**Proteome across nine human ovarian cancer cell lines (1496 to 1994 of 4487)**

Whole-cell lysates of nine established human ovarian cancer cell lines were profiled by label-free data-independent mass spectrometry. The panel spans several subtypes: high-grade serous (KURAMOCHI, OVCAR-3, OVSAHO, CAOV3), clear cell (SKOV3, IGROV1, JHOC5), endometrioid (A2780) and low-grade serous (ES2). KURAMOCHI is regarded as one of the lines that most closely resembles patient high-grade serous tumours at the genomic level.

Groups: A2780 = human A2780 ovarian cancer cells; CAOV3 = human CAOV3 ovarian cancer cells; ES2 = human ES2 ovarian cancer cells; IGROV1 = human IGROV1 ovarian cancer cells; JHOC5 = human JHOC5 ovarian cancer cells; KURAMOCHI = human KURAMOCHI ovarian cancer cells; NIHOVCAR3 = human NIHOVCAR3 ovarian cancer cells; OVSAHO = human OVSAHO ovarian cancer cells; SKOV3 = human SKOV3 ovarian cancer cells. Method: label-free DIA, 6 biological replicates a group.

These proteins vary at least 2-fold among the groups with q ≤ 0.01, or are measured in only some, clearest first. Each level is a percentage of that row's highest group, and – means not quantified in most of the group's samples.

Gene,A2780,CAOV3,ES2,IGROV1,JHOC5,KURAMOCHI,NIHOVCAR3,OVSAHO,SKOV3
MSH6,100,89,61,–,39,65,69,68,47
C1QBP,93,56,82,70,50,100,46,94,28
BTF3,79,35,100,72,67,21,63,54,51
TNPO1,89,63,100,87,73,43,94,50,95
YWHAG,50,44,26,49,39,100,52,53,46
LRRC47,60,58,50,49,40,84,100,87,58
SLC25A22,57,44,29,39,53,74,37,100,50
CYFIP1,62,74,55,59,52,91,45,41,100
WDR1,54,46,59,52,68,100,84,43,77
REXO2,30,65,66,26,83,100,32,39,100
PAFAH1B1,66,43,76,65,56,100,49,53,52
WDR3,74,36,81,65,45,27,100,61,44
PHLDA1,–,47,97,–,8,–,–,–,100
VDAC3,47,50,41,65,90,45,100,50,59
CTSA,28,77,59,97,91,100,64,67,47
SMC2,83,39,94,95,47,52,70,55,100
UTRN,–,29,43,86,31,52,25,38,100
SULT1A3/SULT1A4,–,12,–,100,–,73,–,–,28
YARS1,100,47,47,49,57,58,51,74,43
AHSA1,65,40,60,77,37,34,100,60,38
PFDN2,75,36,63,48,100,43,59,51,48
LYAR,62,100,68,44,43,38,54,35,26
REEP5,32,86,40,43,50,28,53,77,100
SHMT1,40,85,38,75,47,100,74,56,50
ARF6,46,41,57,44,87,46,48,35,100
FHOD1,84,100,76,17,74,30,25,27,41
YWHAB,34,75,39,42,64,100,63,82,76
GRAMD1A,–,39,–,15,34,76,100,70,29
FAF1,58,65,75,57,100,43,32,78,63
APP,23,39,21,45,53,100,43,32,58
FUCA2,–,100,24,98,34,82,35,22,61
PTGR2,27,75,23,20,31,61,100,23,80
PDIA5,23,68,32,70,57,100,47,81,49
SMARCC1,28,–,63,50,17,100,77,33,–
TRIM29,5,100,–,21,–,16,49,27,–
SSRP1,100,81,71,79,58,61,59,55,43
CRKL,52,100,38,50,49,47,64,36,40
ATP6V0A2,34,100,33,21,8,22,46,37,19
RP2,37,44,88,68,100,36,31,30,97
CLCC1,21,83,31,46,100,90,25,80,87
UBE2L6,100,44,–,–,23,31,37,20,20
ERI1,67,53,81,81,100,17,42,30,64
SOD1,43,87,40,40,43,91,71,55,100
DCTN2,41,75,64,55,56,70,72,82,100
TRIR,68,53,49,71,27,24,36,100,58
COASY,30,38,100,41,64,62,68,61,98
GANAB,58,74,44,73,43,92,66,100,63
TM9SF4,46,100,30,51,34,90,52,94,58
NAT10,98,47,81,66,40,41,100,66,53
MTHFS,34,69,44,46,66,24,48,46,100
RMDN1,48,52,68,26,74,100,51,37,68
MTA1,100,60,49,20,50,58,97,78,28
FLYWCH2,52,35,22,57,44,51,16,58,100
AP2M1,52,58,54,72,51,89,32,63,100
RAB29,19,30,32,24,100,49,31,26,30
GAPVD1,95,47,66,67,37,84,100,58,55
WDR77,55,58,74,68,100,67,45,58,38
PDCD11,86,55,98,98,45,41,100,95,41
RASSF2,–,79,11,84,100,–,32,33,56
PAXX,25,61,39,89,40,43,100,31,90
SFXN2,21,21,25,41,–,100,42,59,–
RPA3,93,53,43,56,40,100,26,42,37
MICALL2,–,–,9,78,42,100,62,37,30
MPC2,–,21,38,100,36,27,–,67,19
DDX3X,100,53,96,88,97,44,55,58,99
CDC42,35,68,63,65,78,74,49,65,100
EIF5,84,48,85,68,92,39,86,68,100
GCDH,45,55,36,53,24,78,37,100,32
ZC3H11A,100,34,80,81,73,61,92,51,37
TPX2,25,26,60,46,79,40,57,100,35
YIF1B,27,87,47,49,43,72,80,70,100
UFM1,100,44,57,46,56,82,45,26,47
ATP5MG,73,65,39,53,51,45,52,100,68
HNRNPDL,84,40,98,100,54,61,97,46,64
UQCRFS1,50,55,32,50,63,100,29,68,43
ILVBL,28,46,16,23,16,18,35,100,22
DCDC2,–,–,–,72,84,82,47,21,100
LAMB1,–,37,36,48,69,100,38,31,49
APLP2,45,77,–,79,54,74,3,–,100
ZFC3H1,100,21,76,87,58,47,78,59,12
INPPL1,51,47,43,29,39,79,74,61,100
NSDHL,66,83,53,65,100,38,75,67,59
FAM162A,39,35,26,37,18,100,57,95,28
XPO5,73,100,90,76,69,64,73,81,36
ATP13A1,63,67,42,77,26,29,29,100,75
CLIP1,32,57,46,30,76,55,52,33,100
ABCF3,38,100,61,58,39,35,89,80,45
POFUT2,51,36,20,35,28,100,60,27,56
CTBP1,60,100,38,47,24,78,52,45,49
PLBD2,43,100,27,56,53,38,41,25,45
PEX19,44,16,42,42,57,100,39,51,34
PGM2,41,35,100,60,55,50,37,46,48
LEMD2,34,86,29,34,54,100,61,45,50
H2AX,76,36,73,100,38,54,67,74,57
EPPK1,23,78,48,63,76,94,38,35,100
CAST,43,100,31,33,60,42,65,31,86
NRDC,74,69,100,59,85,56,44,56,85
RHEB,33,100,71,43,39,89,46,76,54
RPL7L1,59,52,100,62,56,27,66,58,41
RCL1,91,65,98,85,52,33,100,75,43
DDX56,84,77,100,92,75,35,82,60,37
TBC1D23,34,62,100,20,22,32,30,19,29
CACNA2D1,52,41,18,–,9,100,–,–,–
MYO6,–,40,51,33,51,43,48,100,54
LRRC59,44,67,99,52,91,47,79,51,100
PPID,81,–,61,85,43,27,100,66,54
GOLIM4,28,27,30,34,32,100,26,32,57
LDAH,–,–,61,23,–,12,100,–,58
DLGAP5,32,17,24,28,50,17,100,30,26
KIF1B,30,–,22,54,42,76,100,17,44
EEF1A2,48,91,74,52,40,58,63,100,67
ABHD10,31,82,61,48,50,100,60,49,66
P3H4,60,40,31,32,12,100,–,–,22
CT45A8/CT45A9/CT45A2,–,100,–,–,25,–,–,17,–
ATP5PB,72,59,38,58,53,52,46,100,63
OXR1,15,23,18,17,14,100,20,18,32
NKRF,35,62,48,77,40,19,100,67,38
PUM3,43,34,66,49,33,29,100,36,30
NDRG3,52,40,45,51,69,54,37,100,98
ALG3,26,77,45,16,36,18,55,100,25
UBA6,68,100,45,47,76,78,75,49,85
NFU1,57,100,47,35,56,45,22,38,80
ARFGAP1,38,64,41,43,85,94,42,100,49
MTHFD1,64,100,54,96,63,45,47,50,58
ITGB3,–,10,23,17,100,–,–,–,91
PRDX1,41,46,43,62,100,84,50,68,72
RUVBL2,81,45,77,52,68,62,100,78,63
RAB6A,39,100,37,62,56,76,51,63,100
MRPS22,90,78,93,92,99,83,100,98,32
STX5,32,100,30,30,34,92,38,51,90
GLRX3,87,100,84,61,81,36,78,85,91
TXNDC12,89,94,42,72,49,100,34,77,55
TMEM167A,52,99,55,31,68,25,62,100,77
CLTA,62,91,65,55,80,59,77,39,100
H2BC26,100,42,85,100,43,45,74,88,67
ACAA1,27,80,45,82,34,–,100,81,58
CCT7,45,49,100,74,71,55,64,76,61
NUDC,64,76,100,67,100,66,36,43,77
ABCF2,58,69,100,61,51,53,46,79,33
CHMP4C,33,49,–,39,100,23,58,45,11
DLAT,100,40,50,92,76,94,40,81,58
GOPC,29,33,77,50,48,73,48,22,100
RBMXL1,62,33,22,28,36,100,80,77,–
ABCD3,45,67,53,97,87,100,53,81,88
TPD52L1,–,32,–,39,29,79,23,37,100
HGS,37,76,87,51,79,49,57,56,100
PDCD5,43,35,39,41,100,48,49,86,42
PIK3R4,66,30,82,41,50,44,100,74,53
HADHB,58,78,46,61,45,100,66,78,93
MINPP1,93,21,54,70,33,31,52,100,28
WDR44,66,100,36,27,64,56,54,39,60
NDUFA8,100,78,47,64,67,28,65,100,63
VMA21,50,100,69,45,65,35,63,91,56
PI4K2A,41,100,64,46,46,37,45,83,27
MLEC,42,100,35,54,45,62,46,51,58
STXBP2,13,55,12,49,50,33,44,38,100
KIFBP,27,53,62,48,39,15,73,44,100
RIPK2,40,27,57,100,72,42,26,17,50
EHBP1,65,58,75,51,27,58,18,40,100
WDR91,9,18,16,100,20,57,–,46,24
GNAQ,45,31,36,68,77,45,61,43,100
HSPE1,71,54,83,71,39,94,55,100,40
CDC20,–,26,60,26,87,14,28,100,31
NCDN,36,27,50,21,32,99,35,100,28
DBT,49,46,40,37,22,100,49,91,31
EXOSC2,76,21,100,75,56,36,37,37,41
NADK2,44,41,21,39,45,98,23,100,41
ATG4B,73,44,48,57,11,93,100,37,71
SEC13,55,70,61,42,78,100,71,95,76
ATP6V1H,51,100,39,44,91,81,86,30,56
STON2,–,–,–,–,–,76,38,100,12
SNX17,50,76,71,70,62,26,29,53,100
ADAM10,31,34,27,60,37,42,100,33,76
CEP43,45,17,73,38,100,100,32,39,53
COL3A1,17,–,–,–,–,100,–,–,–
VPS35L,81,59,64,26,83,–,67,48,100
DNASE2,40,100,44,31,23,14,30,44,35
WASF2,55,86,38,59,62,90,30,57,100
ARMC6,68,31,69,35,36,20,40,100,72
SGTA,56,39,53,65,52,48,45,42,100
CHAF1A,100,12,45,57,19,23,17,–,35
NRCAM,–,43,–,100,69,22,25,–,51
KRI1,41,31,37,57,25,30,39,100,26
TM7SF2,16,60,–,28,–,100,74,43,–
LRP10,24,100,18,17,23,12,–,13,–
TMEM126A,56,100,41,30,52,80,28,83,64
STAMBP,34,100,24,51,28,56,49,37,56
CKAP5,78,44,82,55,47,83,93,73,100
HADHA,63,83,47,64,46,100,75,78,88
ACSL3,74,86,46,49,53,61,59,46,100
PRMT5,70,59,76,78,100,71,44,60,43
ACADS,41,100,–,45,–,73,43,16,26
DYNC1H1,53,51,74,66,50,71,72,46,100
SUPT16H,100,81,68,78,58,63,59,53,46
UFC1,56,29,70,53,80,62,61,100,60
RANGAP1,46,74,100,76,77,55,56,52,79
TTI2,71,16,100,52,66,46,85,46,52
TNS3,–,61,64,66,23,100,61,79,39
BMS1,100,73,92,92,58,34,84,68,50
MRPS11,95,77,61,65,100,88,46,72,26
LANCL2,39,100,72,50,57,27,32,51,41
NDUFS1,100,50,53,63,70,42,54,64,60
RAP1A,24,55,57,41,84,77,20,57,100
RNF149,–,100,10,–,12,–,–,–,–
ANPEP,–,22,100,–,–,–,–,–,79
PLPBP,47,51,42,71,47,64,37,28,100
NEK7,40,17,71,50,44,100,40,41,47
DKC1,54,62,68,60,47,46,64,100,40
TENM3,–,47,–,49,–,26,100,16,42
DNAJA2,81,49,90,78,79,41,52,100,80
NADSYN1,19,66,100,18,25,19,40,33,20
ADI1,73,98,64,100,26,53,38,75,34
ABI1,33,71,62,82,71,100,36,59,94
EPRS1,76,47,53,71,71,75,64,100,50
ROCK2,44,100,45,45,49,55,35,36,65
CCT6A,45,49,100,83,81,60,56,79,59
PHACTR4,27,18,–,50,45,54,–,100,40
CDK11A,84,–,–,59,16,–,100,10,17
SSR1,49,51,67,78,62,100,35,100,61
S100A14,–,100,–,–,–,–,5,–,–
TEX10,100,43,67,50,50,71,66,57,32
ARL2,69,100,78,53,47,50,40,94,77
ASF1B,70,70,73,47,16,14,11,100,18
TLE3,57,39,28,57,17,50,100,37,39
ACSS2,71,56,29,34,30,61,47,100,41
ARHGEF5,–,91,–,–,25,100,66,85,18
TCOF1,96,50,58,100,86,54,75,80,43
UTP18,87,36,100,77,53,30,64,51,32
IMMT,51,72,38,61,54,100,53,77,54
ABCC1,38,30,38,29,45,72,48,46,100
MRI1,37,46,24,68,37,26,28,100,29
ALDOA,49,90,44,66,73,84,62,53,100
LARS1,68,55,64,50,47,68,70,100,48
CNPY3,46,100,17,64,35,57,34,66,63
TMSB4X,27,35,11,27,21,43,17,49,100
PXDN,–,50,–,–,–,55,100,24,–
POGZ,100,44,43,66,32,69,53,43,42
CUL4B,70,100,79,36,40,55,46,56,92
IDH3B,48,100,47,40,57,55,32,67,51
OPA1,62,100,59,44,61,82,95,83,56
CCDC50,74,–,57,16,58,41,34,43,100
MTPN,29,30,48,31,26,100,31,48,27
ARHGDIA,21,67,60,41,48,39,55,39,100
SORD,79,69,83,100,33,47,87,50,58
PMM2,48,40,53,56,57,100,55,50,45
RABIF,62,38,45,47,100,50,33,32,41
HTRA1,–,100,–,7,–,12,–,12,13
SNX2,54,61,46,100,63,39,55,64,55
DDOST,61,63,53,69,84,100,59,45,60
GMFB,39,33,35,39,67,52,100,30,45
NABP2,55,48,45,29,30,31,46,100,9
PIP4P1,17,100,–,10,28,23,17,14,–
FOSL1,–,–,100,–,7,–,–,–,–
BCL10,17,13,57,22,100,32,–,11,33
ATPAF1,37,91,42,46,37,53,31,100,28
CAPZB,41,53,37,52,51,100,34,55,53
PNPO,39,100,69,71,100,94,67,95,92
RNMT,50,41,43,47,27,31,100,41,51
FAM120A,49,75,67,80,39,79,63,66,100
UNC45A,44,100,65,65,69,54,51,49,74
DCTN1,42,84,71,60,54,79,81,90,100
RRP9,54,57,90,100,63,39,61,58,51
PRKAA2/PRKAA1,33,100,47,88,67,68,70,73,67
PSMD11,87,72,83,72,96,47,80,58,100
MRTO4,72,62,93,84,100,39,47,60,57
SCPEP1,28,100,–,27,–,21,56,–,–
CASP3,93,32,64,100,66,50,84,45,82
OSBP,50,100,37,64,47,71,53,66,63
BAX,76,23,33,47,100,45,18,34,57
LMAN1,61,55,45,36,68,45,41,100,61
ITPR3,–,93,–,86,80,37,25,61,100
UBE2V1,48,70,64,43,88,93,87,100,40
MPDU1,79,82,35,52,31,100,17,37,47
CUL5,77,53,40,69,80,100,44,93,84
Q6ZSR9,30,82,52,45,43,94,48,69,100
PPP4R3A,64,100,34,68,42,31,73,31,52
SLBP,23,29,100,21,17,13,16,–,–
RTN2,100,–,–,16,–,43,–,–,–
NME3,93,93,28,100,78,50,7,–,45
PARP9,46,31,–,–,19,49,100,21,–
LIMS1,35,46,32,30,48,83,29,30,100
VPS37A,66,54,62,51,62,26,84,44,100
EPS15,63,71,53,37,99,100,44,62,75
COX6B1,94,33,24,36,75,64,43,100,26
RAB2A/RAB2B,43,56,68,46,73,100,58,49,80
TRIP12,99,39,100,42,53,85,61,36,63
EXOSC6,84,35,100,96,74,48,32,40,58
RTCA,41,35,95,29,91,100,56,73,48
SACM1L,100,48,69,53,45,71,66,86,39
DNAJC8,78,61,67,93,81,100,30,56,73
PRKACA/PRKACB,54,97,61,36,42,22,33,100,58
KIRREL1,27,28,29,59,42,100,45,40,56
NT5C2,39,100,28,47,30,42,39,75,33
DICER1,100,27,33,48,24,27,79,–,29
GNL3,64,45,100,84,55,36,52,60,58
ALDH9A1,71,47,52,100,84,95,61,64,61
PTRH2,36,32,47,61,69,20,100,37,34
STAT2,41,100,–,18,25,41,48,70,54
VAPA,49,100,90,46,80,57,78,35,82
LSG1,42,53,77,33,51,27,100,44,37
PROCR,51,38,100,37,–,80,18,–,71
CBL,87,34,75,43,64,82,43,72,100
HEXA,35,59,33,60,74,53,100,36,34
PUS1,100,43,43,86,54,33,54,78,39
MTDH,45,54,54,63,56,100,43,34,63
MCCC2,74,53,41,89,68,98,84,100,58
TLCD4,18,22,–,–,26,–,–,–,100
ATP5F1C,65,53,43,53,46,52,44,100,54
ITM2C,12,100,–,–,–,64,–,–,–
ESS2,30,100,15,27,57,–,36,12,41
RAB3D,20,83,–,40,–,29,40,100,41
TMEM165,23,100,23,31,28,40,26,27,39
MECP2,19,59,25,53,29,80,69,100,70
IRF2BP2,38,31,69,100,30,65,44,90,–
EPM2AIP1,–,–,38,100,–,81,44,95,20
PSMC2,63,100,67,59,74,44,78,54,59
STRAP,70,45,100,62,96,61,68,56,52
RAD23A,42,100,45,35,31,43,32,74,64
TBL1XR1,41,45,49,56,73,78,100,65,41
SMAP2,68,43,100,35,41,43,33,42,31
SLC1A5,92,89,45,40,46,55,63,47,100
LRPPRC,100,71,55,99,59,68,56,74,49
RNH1,42,71,84,52,71,91,58,87,100
IFI35,68,58,–,13,100,23,19,–,41
FUBP3,100,56,89,80,40,69,95,49,72
LTV1,42,31,100,49,43,16,53,50,56
NOS1,–,–,–,100,–,–,20,–,–
SEPTIN7,61,100,64,71,82,76,49,43,61
GLDC,17,35,–,65,11,24,38,100,–
PTGS1,–,–,–,–,–,100,20,65,–
HMGB1,72,68,72,100,51,91,42,33,89
TP53I3,100,77,–,25,64,29,67,39,49
FNBP1L,26,32,46,87,82,100,64,48,–
MAPKAPK2/MAPKAPK3,56,39,78,56,97,82,29,62,100
TSR1,74,49,100,74,54,35,51,62,38
PEF1,42,100,40,43,92,98,30,90,80
ACTR1B/ACTR1A,52,92,99,60,44,92,100,94,76
PRMT1,96,74,80,100,84,57,80,49,68
MVD,66,50,38,90,100,61,46,45,96
KIF11,62,50,100,57,58,41,70,86,31
NUF2,35,19,100,40,47,31,51,39,53
CUL3,100,49,54,41,48,79,72,61,74
PUDP,58,41,66,100,54,41,19,52,48
SSH3,–,100,–,87,32,72,40,40,42
SRP68,67,82,62,72,76,41,83,100,68
SET,73,54,73,86,36,100,73,49,64
LPCAT1,42,100,31,55,51,31,48,46,90
PBDC1,85,77,76,47,–,52,100,70,77
CHMP6,28,36,25,33,81,21,19,73,100
PNPLA6,49,100,33,51,29,25,22,81,69
TK1,28,77,32,34,53,35,100,68,44
SUCLG1,55,74,49,66,40,100,51,57,64
PPP1R14B,38,52,100,59,39,61,48,64,50
NDUFS7,100,50,71,73,75,32,71,85,64
AGAP3,42,37,46,54,26,100,15,76,10
DIS3,98,74,92,100,77,90,50,37,70
SLC4A1AP,86,73,73,92,64,23,100,62,57
IST1,87,42,35,92,60,84,51,50,100
KIF23,50,93,62,68,83,30,100,73,60
PSMC1,72,100,89,67,84,47,99,57,71
NSF,63,67,71,46,100,86,63,64,87
ACTR3,38,62,62,51,56,100,59,48,81
PIN4,39,70,68,89,50,39,87,74,100
PRMT3,75,36,75,23,45,43,100,32,67
WDR43,71,51,100,81,70,38,85,59,52
TBCD,52,100,45,56,44,51,45,76,75
SH3BP4,–,47,70,37,24,68,74,32,100
PKN2,65,60,59,72,100,78,43,46,47
ALDOC,75,71,43,55,40,100,26,67,61
ATP5F1B,63,51,33,56,48,45,41,100,62
EEF1B2,56,85,80,54,47,59,100,51,59
GRHPR,46,78,37,62,84,86,67,100,100
HKDC1,23,16,–,48,42,9,30,10,100
NOB1,72,29,100,89,77,26,48,35,47
EBP,66,100,28,–,–,35,42,76,–
RPIA,98,74,100,48,85,27,49,36,28
POLR2I,63,41,62,65,100,48,56,82,14
LSM1,96,28,75,65,100,62,46,36,72
KDM1A,100,36,35,54,31,43,60,45,30
EIF2S3,77,77,83,50,100,51,87,85,73
FTO,100,28,75,93,56,59,40,43,75
SERPINB5,28,100,–,–,12,–,17,–,17
DNTTIP2,85,49,100,63,67,40,75,68,41
USP8,67,47,80,65,42,47,100,34,92
RHPN2,24,32,–,56,88,88,100,74,49
PDZK1,–,–,–,–,8,–,–,–,100
PRPF31,42,35,27,45,31,28,100,33,40
TBC1D9B,49,43,34,45,45,84,40,72,100
CSTF2,59,51,38,71,100,40,97,64,63
SACS,34,34,32,61,36,17,–,100,39
HTRA2,29,55,28,62,28,51,27,100,–
PPL,27,100,26,19,11,54,90,18,29
MTREX,100,56,97,74,84,37,71,69,71
CLPTM1,52,77,32,48,76,100,51,36,60
KIF5B,62,86,74,50,62,89,66,68,100
THOC1,84,95,78,85,54,55,100,52,33
NDUFA6,100,–,35,36,46,23,15,61,24
TIMP3,–,92,42,44,–,100,54,22,37
ATP6V1A,54,100,52,58,71,63,77,40,53
WRNIP1,97,26,100,63,54,62,28,50,33
CXorf38,29,18,32,72,100,–,11,23,42
CCT3,42,50,100,81,79,61,59,78,63
SPTLC1,38,100,34,74,42,35,64,48,85
C19orf12,29,–,–,15,25,52,100,34,–
PSMB8,49,96,44,67,100,29,40,38,96
CNP,84,86,65,94,67,91,40,79,100
GYG1,40,55,89,51,67,75,100,97,69
KIAA1143,86,–,34,13,7,5,100,8,3
HSPD1,65,59,71,83,43,100,72,94,54
KEAP1,73,100,35,35,–,53,43,65,39
SHKBP1,38,97,100,92,85,86,–,21,74
UQCRQ,54,54,35,44,57,100,39,46,35
CCT4,46,50,100,74,72,58,76,73,65
KLHL22,24,100,18,37,17,14,19,17,29
RAP2B,20,54,100,18,33,30,43,32,60
CEP41,42,28,100,24,30,88,22,75,24
TOP2A,58,45,100,100,61,63,93,81,75
SQLE,38,73,–,95,88,100,37,–,22
NIP7,82,71,85,79,100,28,73,53,33
MTG2,15,34,18,21,54,49,18,100,–
ERLIN2,30,55,47,100,64,73,45,49,67
PRKAR2B,33,19,38,77,100,27,32,34,29
GALM,31,100,–,83,–,88,28,27,–
UQCRB,47,46,32,41,57,100,40,45,31
TM9SF3,68,79,62,49,44,41,76,100,29
TLN2,16,9,73,100,25,36,11,–,25
ELOVL1,24,70,77,46,100,82,26,87,45
GSPT1/GSPT2,86,46,100,66,77,65,54,51,97
ISCA1,19,22,32,50,36,100,37,85,65
RRM2B,29,20,14,100,39,46,27,–,24
TSFM,73,52,44,54,45,56,100,70,53
ASL,47,77,35,100,80,82,30,64,–
LSM6,100,46,69,62,51,53,59,52,36
MAGED2,46,46,52,35,58,60,33,100,91
PLAU,–,–,100,–,29,–,–,–,9
CTTNBP2NL,26,41,53,45,100,71,35,45,76
PLBD1,74,100,–,80,15,–,–,–,–
CIAPIN1,77,65,70,100,73,45,67,41,77
MPG,71,25,88,82,60,42,36,40,100
KIF4A,50,51,60,88,100,23,75,60,55
APOBEC3B,74,–,78,100,49,–,–,19,–
ARFGAP2,44,100,47,38,38,57,72,64,66
DNAJB11,70,100,35,70,51,63,75,66,44
COA3,37,46,19,43,100,34,24,47,42
ADA,18,31,–,41,80,100,47,39,97
OGFOD1,75,30,100,75,66,35,30,40,58
YARS2,50,57,38,57,66,65,81,63,100
TCERG1,100,51,59,44,48,62,56,76,37
ARPC1A,48,60,98,49,49,76,100,38,83
ARMCX3,49,100,18,–,–,26,65,29,23
YAP1,43,51,40,47,54,100,28,57,40
TMPO,59,47,81,98,100,44,92,44,79
GIT1,53,32,55,100,35,47,40,63,51
VRK1,79,54,81,64,46,41,100,36,37
DNAJB4,20,30,72,18,32,100,18,18,39
MIOS,60,18,100,71,53,47,71,48,–
MYLK,17,18,30,17,75,100,16,15,37
RAC3/RAC1,30,73,95,55,77,56,79,43,100
NDUFAF2,100,35,75,49,77,22,39,49,55
COMMD7,20,31,37,41,69,42,49,58,100
SRFBP1,26,29,100,50,66,12,66,52,43
RIOK3,–,100,37,10,45,–,46,36,41
TMX4,36,52,82,40,47,27,84,51,100
FADD,–,–,100,–,–,14,–,–,–
HSP90B1,55,49,45,71,58,58,54,100,54
SRRM2,100,49,73,91,72,64,50,58,51
CCN2,–,–,100,–,–,78,–,–,19
CHD1L,100,30,48,54,52,25,33,49,41
MMP1,29,–,100,–,2,–,–,–,–
SLFN5,–,–,100,–,44,27,70,42,–
C1orf122,42,86,26,24,84,32,56,100,24
TRMT1L,100,–,47,34,68,19,31,41,26
GTPBP3,54,33,16,79,20,–,23,100,–
UBE2I,74,46,67,92,100,89,47,65,86
ABRACL,15,37,53,27,85,100,44,28,67
ARID1A,14,48,46,–,–,100,53,47,24
RPS6KA4,21,64,57,81,87,56,43,39,100
EHD2,–,10,28,–,–,30,–,–,100
BAG3,44,32,100,45,44,53,69,81,78
SLC39A10,63,26,45,66,65,38,57,72,100
EPB41L5,22,50,59,70,21,100,12,26,41
ANKZF1,100,–,60,63,53,43,87,26,36
RPL37A,37,46,100,60,87,55,79,48,69
AP2B1/AP1B1,49,63,59,62,48,68,45,55,100
TPBG,–,100,26,5,–,–,–,18,14
RACGAP1,57,80,65,68,81,32,100,84,58
NACC1,59,79,54,100,33,37,42,87,61
SKP1,45,75,34,46,48,79,40,100,42
TXNDC17,96,41,94,89,58,93,54,100,71
H4C1,87,42,74,100,43,51,66,73,60
PGP,100,55,37,78,62,53,45,35,55
HIF1AN,58,74,65,49,30,32,100,55,23
GGPS1,77,53,33,–,59,100,46,74,48
GLG1,68,31,40,84,45,51,55,61,100
SPP1,–,–,–,56,100,10,–,–,–
DPCD,48,27,29,38,17,34,100,80,–
PTBP3,61,85,34,69,92,37,100,38,93
GSK3B,36,76,44,39,48,38,100,33,50
EXTL2,100,39,100,19,–,75,64,60,–